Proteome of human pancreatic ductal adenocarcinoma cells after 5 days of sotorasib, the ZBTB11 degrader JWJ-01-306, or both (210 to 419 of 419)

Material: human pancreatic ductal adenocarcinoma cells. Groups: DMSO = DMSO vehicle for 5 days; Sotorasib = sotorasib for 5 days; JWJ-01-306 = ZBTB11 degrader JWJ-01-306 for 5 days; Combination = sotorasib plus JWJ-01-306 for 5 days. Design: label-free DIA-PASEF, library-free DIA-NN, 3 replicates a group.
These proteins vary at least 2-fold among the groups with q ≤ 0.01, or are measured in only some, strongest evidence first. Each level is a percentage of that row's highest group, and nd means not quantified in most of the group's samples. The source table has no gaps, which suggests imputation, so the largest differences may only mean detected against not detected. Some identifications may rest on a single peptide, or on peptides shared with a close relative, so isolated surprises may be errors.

gene_name	description	DMSO	Sotorasib	JWJ-01-306	Combination
MCRIP2	MAPK regulated corepressor interacting protein 2	100	18	26	18
SIL1	Nucleotide exchange factor SIL1	38	70	77	100
DNAJB11	DnaJ homolog subfamily B member 11	59	50	100	72
DLGAP5	Disks large-associated protein 5	83	46	100	70
AFG1L	AFG1-like ATPase	100	49	18	37
ACAD10	Acyl-CoA dehydrogenase family member 10	100	98	48	57
DRAM2	DNA damage-regulated autophagy modulator protein 2	55	27	100	76
GOLPH3	Golgi phosphoprotein 3	49	46	100	75
CDC42EP3	Cdc42 effector protein 3	93	100	49	43
HSD3B7	3 beta-hydroxysteroid dehydrogenase type 7	44	60	76	100
PLEKHF1	Pleckstrin homology domain-containing family F member 1	76	41	100	52
SKA3	Spindle and kinetochore-associated protein 3	93	45	100	68
CENPV	Centromere protein V	100	44	99	52
GOLGA1	Golgin subfamily A member 1	39	52	100	99
SLC12A7	Solute carrier family 12 member 7	71	100	45	58
SCD	Stearoyl-CoA desaturase	25	25	81	100
UBA7	Ubiquitin-like modifier-activating enzyme 7	38	73	51	100
BSDC1	BSD domain-containing protein 1	46	61	94	100
EMC7	Endoplasmic reticulum membrane protein complex subunit 7	44	66	79	100
CEBPD	CCAAT/enhancer-binding protein delta	47	100	32	79
CST3	Cystatin-C	59	50	100	79
OASL	2'-5'-oligoadenylate synthase-like protein	69	23	53	100
B2M	Beta-2-microglobulin	47	92	72	100
TFPI	Tissue factor pathway inhibitor	48	54	100	48
MAP3K6	Mitogen-activated protein kinase kinase kinase 6	100	26	81	87
SLC67A1	Solute carrier family 67 member A1	44	49	100	81
MTHFR	Methylenetetrahydrofolate reductase (NADPH)	42	75	64	100
COQ3	Ubiquinone biosynthesis O-methyltransferase, mitochondrial	86	100	46	44
NOS1AP	Carboxyl-terminal PDZ ligand of neuronal nitric oxide synthase protein	22	42	68	100
COX6A1	Cytochrome c oxidase subunit 6A1, mitochondrial	100	70	44	39
RASSF2/RASSF4	Ras association domain-containing protein 2	100	19	29	30
PARP9	Protein mono-ADP-ribosyltransferase PARP9	53	100	50	88
SLC30A1	Proton-coupled zinc antiporter SLC30A1	52	100	49	74
R3HDM2	R3H domain-containing protein 2	100	21	52	50
KIF2C	Kinesin-like protein KIF2C	91	41	100	58
TTC39A	Tetratricopeptide repeat protein 39A	37	48	100	77
KLHL36	Kelch-like protein 36	100	36	90	52
UGGT2	UDP-glucose:glycoprotein glucosyltransferase 2	47	66	88	100
GPR107	Protein GPR107	49	49	100	86
PBK	Lymphokine-activated killer T-cell-originated protein kinase	100	48	98	67
AKR1C1	Aldo-keto reductase family 1 member C1	48	86	78	100
PTTG1/PTTG2	Securin	100	33	87	46
TMF1	TATA element modulatory factor	47	63	100	89
NUDT18	8-oxo-dGDP phosphatase NUDT18	47	70	74	100
TMEM263	Transmembrane protein 263	43	64	94	100
TRIM47	E3 ubiquitin-protein ligase TRIM47	78	47	100	76
NOPCHAP1	NOP protein chaperone 1	96	28	100	91
IQCA1	Dynein regulatory complex protein 11	38	100	46	90
RBM47	RNA-binding protein 47	40	75	67	100
FAM3A	Protein FAM3A	27	79	81	100
CYP27C1	Cytochrome P450 27C1	82	100	46	80
ZNF428	Zinc finger protein 428	100	94	47	56
DNAJB4	DnaJ homolog subfamily B member 4	50	81	97	100
TNFRSF10B	Tumor necrosis factor receptor superfamily member 10B	56	44	100	57
SLC35E1	Solute carrier family 35 member E1	50	56	100	95
MCL1	Induced myeloid leukemia cell differentiation protein Mcl-1	59	100	44	62
ABCA7	Phospholipid-transporting ATPase ABCA7	50	100	40	81
PPP1R13L	RelA-associated inhibitor	28	26	79	100
UBE2T	Ubiquitin-conjugating enzyme E2 T	90	38	100	67
ARL1	ADP-ribosylation factor-like protein 1	50	51	100	98
F2R	Proteinase-activated receptor 1	100	44	74	44
ERF	ETS domain-containing transcription factor ERF	73	100	41	62
KCNMA1	Calcium-activated potassium channel subunit alpha-1	52	100	42	86
TMLHE	Trimethyllysine dioxygenase, mitochondrial	77	100	49	57
ATPAF1	ATP synthase mitochondrial F1 complex assembly factor 1	85	100	50	52
TIMP2	Metalloproteinase inhibitor 2	48	42	100	58
GMPPB	Mannose-1-phosphate guanylyltransferase catalytic subunit beta	49	73	100	97
SPARC	SPARC	36	43	36	100
PDP2	[Pyruvate dehydrogenase [acetyl-transferring]]-phosphatase 2, mitochondrial	44	40	83	100
UHRF1	E3 ubiquitin-protein ligase UHRF1	100	47	74	53
CTDSPL2	CTD small phosphatase-like protein 2	100	32	83	30
GINS2	DNA replication complex GINS protein PSF2	100	46	60	29
CEP55	Centrosomal protein of 55 kDa	72	45	100	79
UFM1	Ubiquitin-fold modifier 1	36	57	67	100
KIF4A	Chromosome-associated kinesin KIF4A	100	50	62	56
ABRACL	Costars family protein ABRACL	48	86	81	100
GPRC5C	G-protein coupled receptor family C group 5 member C	100	27	84	48
PHYH	Phytanoyl-CoA dioxygenase, peroxisomal	48	100	62	77
SDHAF3	Succinate dehydrogenase assembly factor 3, mitochondrial	100	85	46	32
ANKRD40	Ankyrin repeat domain-containing protein 40	100	67	53	38
SLC38A10	Solute carrier family 38 member 10	50	80	85	100
TMUB2	Transmembrane and ubiquitin-like domain-containing protein 2	44	46	100	94
ASF1B	Histone chaperone ASF1B	100	41	68	45
DAP	Death-associated protein 1	48	51	100	68
SSBP3	Single-stranded DNA-binding protein 3	100	92	36	39
FAM8A1	Protein FAM8A1	51	48	100	70
LRRC20	Leucine-rich repeat-containing protein 20	55	45	100	89
TXNIP	Thioredoxin-interacting protein	100	72	77	44
MTRF1L	Peptide chain release factor 1-like, mitochondrial	100	99	53	46
JUP/CTNNB1	Junction plakoglobin	90	39	100	43
GRPEL2	GrpE protein homolog 2, mitochondrial	62	35	100	63
LPIN1	Phosphatidate phosphatase LPIN1	49	48	96	100
GNG10	Guanine nucleotide-binding protein G(I)/G(S)/G(O) subunit gamma-10	100	73	55	45
AGTRAP	Type-1 angiotensin II receptor-associated protein	33	100	60	97
C1S	Complement C1s subcomponent	40	48	57	100
CDKN1B	Cyclin-dependent kinase inhibitor 1B	54	100	44	72
SPRED2	Sprouty-related, EVH1 domain-containing protein 2	100	42	86	32
SIRT6	NAD-dependent protein deacylase sirtuin-6	100	59	100	31
KIF11	Kinesin-like protein KIF11	100	49	87	68
NHLRC3	NHL repeat-containing protein 3	49	69	100	98
ZC2HC1A	Zinc finger C2HC domain-containing protein 1A	42	72	100	88
ACTG1/ACTG2/ACTC1	Actin, cytoplasmic 2	41	100	64	85
SEC61G	Protein transport protein Sec61 subunit gamma	47	66	100	83
TRIM16	Tripartite motif-containing protein 16	37	62	83	100
PDE4DIP	Myomegalin	46	64	91	100
CCNB1	G2/mitotic-specific cyclin-B1	100	37	91	65
CBR4	3-oxoacyl-[acyl-carrier-protein] reductase	76	100	47	60
CYB5B	Cytochrome b5 type B	100	49	77	54
AGPAT4	1-acyl-sn-glycerol-3-phosphate acyltransferase delta	33	40	100	89
EHMT1	Histone-lysine N-methyltransferase EHMT1	100	73	51	47
HFE	Hereditary hemochromatosis protein	42	68	73	100
METTL17	Ribosome assembly protein METTL17, mitochondrial	100	61	77	32
ZNF217	Zinc finger protein 217	100	70	60	50
SLC35A4	SLC35A4 upstream open reading frame protein	43	100	65	96
ST6GALNAC4	Alpha-N-acetyl-neuraminyl-2,3-beta-galactosyl-1,3-N-acetyl-galactosaminide alpha-2,6-sialyltransferase	33	63	45	100
BNIP3L	BCL2/adenovirus E1B 19 kDa protein-interacting protein 3-like	98	100	44	61
MAP2K5	Dual specificity mitogen-activated protein kinase kinase 5	100	61	82	34
TJP2	Tight junction protein 2	55	100	36	45
PRC1	Protein regulator of cytokinesis 1	100	46	90	76
ZDHHC3	Palmitoyltransferase ZDHHC3	72	100	44	70
GM2A	Ganglioside GM2 activator	49	81	58	100
MROH1	Maestro heat-like repeat-containing protein family member 1	47	83	78	100
NRBF2	Nuclear receptor-binding factor 2	44	71	93	100
NUDT16L1	Tudor-interacting repair regulator protein	100	93	54	48
CLIC6/CLIC4	Chloride intracellular channel protein 6	33	60	60	100
CEMIP2	Cell surface hyaluronidase CEMIP2	40	77	49	100
SPRYD7	SPRY domain-containing protein 7	46	50	100	85
NDUFA6	NADH dehydrogenase [ubiquinone] 1 alpha subcomplex subunit 6	63	100	33	40
OSTM1	Osteopetrosis-associated transmembrane protein 1	45	66	63	100
CYP1B1	Cytochrome P450 1B1	52	32	88	100
MLPH	Melanophilin	100	46	83	54
ISG15	Ubiquitin-like protein ISG15	68	45	73	100
COPRS	Coordinator of PRMT5 and differentiation stimulator	100	79	63	32
HELLS	Lymphoid-specific helicase	100	41	58	46
MCEE	Methylmalonyl-CoA epimerase, mitochondrial	48	85	73	100
PIK3C2B	Phosphatidylinositol 4-phosphate 3-kinase C2 domain-containing subunit beta	45	75	67	100
CASP1	Caspase-1	49	68	66	100
CDC25C	M-phase inducer phosphatase 3	85	41	100	73
ADAMTSL4	ADAMTS-like protein 4	39	45	59	100
EHMT2	Histone-lysine N-methyltransferase EHMT2	100	70	33	56
KCTD2	BTB/POZ domain-containing protein KCTD2	93	100	38	77
NIPSNAP3B	Protein NipSnap homolog 3B	67	100	43	70
KIF14	Kinesin-like protein KIF14	100	40	96	94
RFFL	E3 ubiquitin-protein ligase rififylin	100	51	74	41
TMEM41B	Transmembrane protein 41B	38	44	100	69
INCENP	Inner centromere protein	100	43	83	75
CENPH	Centromere protein H	100	52	100	40
ELMOD2	ELMO domain-containing protein 2	49	66	81	100
CTSH	Pro-cathepsin H	100	72	54	47
SP2	Transcription factor Sp2	100	37	46	34
CLN3	Battenin	51	44	62	100
MT-ND1	NADH-ubiquinone oxidoreductase chain 1	100	62	65	43
DBP	D site-binding protein	100	57	40	36
RPS28	Small ribosomal subunit protein eS28	45	92	81	100
PLPP1	Phospholipid phosphatase 1	58	100	46	71
GNG5B/GNG5	Guanine nucleotide-binding protein G(I)/G(S)/G(O) subunit gamma-5B	73	100	81	45
CKS1B	Cyclin-dependent kinases regulatory subunit 1	100	45	78	49
POLA2	DNA polymerase alpha subunit B	100	50	89	63
CD151	CD151 antigen	40	92	66	100
NBEA	Neurobeachin	71	41	100	79
RER1	Protein RER1	53	43	100	68
AP3S2	AP-3 complex subunit sigma-2	78	36	100	73
LHPP	Phospholysine phosphohistidine inorganic pyrophosphate phosphatase	53	43	100	90
RAB30	Ras-related protein Rab-30	45	81	93	100
SIDT2	SID1 transmembrane family member 2	71	100	49	53
STMN3	Stathmin-3	93	44	100	38
LRRC8C	Volume-regulated anion channel subunit LRRC8C	69	100	44	64
CREG1	Protein CREG1	67	100	50	94
YIPF3	Protein YIPF3	55	40	100	68
PAPSS2	Bifunctional 3'-phosphoadenosine 5'-phosphosulfate synthase 2	50	60	100	84
INO80B	INO80 complex subunit B	100	41	89	92
EMC6	ER membrane protein complex subunit 6	41	64	79	100
RTL8C	Retrotransposon Gag-like protein 8C	50	100	91	95
AGA	N(4)-(beta-N-acetylglucosaminyl)-L-asparaginase	48	100	44	93
CHCHD10	Coiled-coil-helix-coiled-coil-helix domain-containing protein 10, mitochondrial	45	100	64	88
HSPE1	10 kDa heat shock protein, mitochondrial	42	100	43	64
PPP1R14A	Protein phosphatase 1 regulatory subunit 14A	68	42	100	63
AURKA	Aurora kinase A	100	50	80	61
ECT2	Protein ECT2	100	42	100	76
PSRC1	Proline/serine-rich coiled-coil protein 1	100	41	83	47
SUGCT	Succinyl-CoA:glutarate CoA-transferase	74	100	48	79
PGPEP1	Pyroglutamyl-peptidase 1	76	48	100	98
UNC93B1	Protein unc-93 homolog B1	100	82	45	60
RAB33B	Ras-related protein Rab-33B	43	47	100	93
CEP44	Centrosomal protein of 44 kDa	79	45	100	77
GINS1	DNA replication complex GINS protein PSF1	100	55	72	48
GPR39	G-protein coupled receptor 39	90	100	48	88
SLC1A4	Neutral amino acid transporter A	46	50	100	81
MYADM	Myeloid-associated differentiation marker	48	75	85	100
GORAB	RAB6-interacting golgin	45	58	93	100
FOXJ3	Forkhead box protein J3	100	48	74	59
PGAM1/PGAM4	Phosphoglycerate mutase 1	50	64	74	100
C6orf120	UPF0669 protein C6orf120	49	47	86	100
M6PR	Cation-dependent mannose-6-phosphate receptor	49	61	95	100
POGLUT2	Protein O-glucosyltransferase 2	78	50	83	100
ZNF644	Zinc finger protein 644	100	73	53	49
HEXD	Hexosaminidase D	49	100	43	89
SLC35B2	Adenosine 3'-phospho 5'-phosphosulfate transporter 1	49	79	77	100
DAD1	Dolichyl-diphosphooligosaccharide--protein glycosyltransferase subunit DAD1	50	65	83	100
KIF23	Kinesin-like protein KIF23	100	47	96	83
AURKB	Aurora kinase B	100	45	88	64
RAB27B	Ras-related protein Rab-27B	67	48	100	50
PCMTD2	Protein-L-isoaspartate O-methyltransferase domain-containing protein 2	100	96	65	49
TMEM97	Sigma intracellular receptor 2	58	48	100	91
HMCN1	Hemicentin-1	48	72	66	100
DUS1L	tRNA-dihydrouridine(16/17) synthase [NAD(P)(+)]-like	100	90	74	49
CARD16	Caspase recruitment domain-containing protein 16	75	52	100	47
RAB6A/RAB6B	Ras-related protein Rab-6A	50	72	89	100
MED31	Mediator of RNA polymerase II transcription subunit 31	80	100	47	57
ID1	DNA-binding protein inhibitor ID-1	100	71	64	48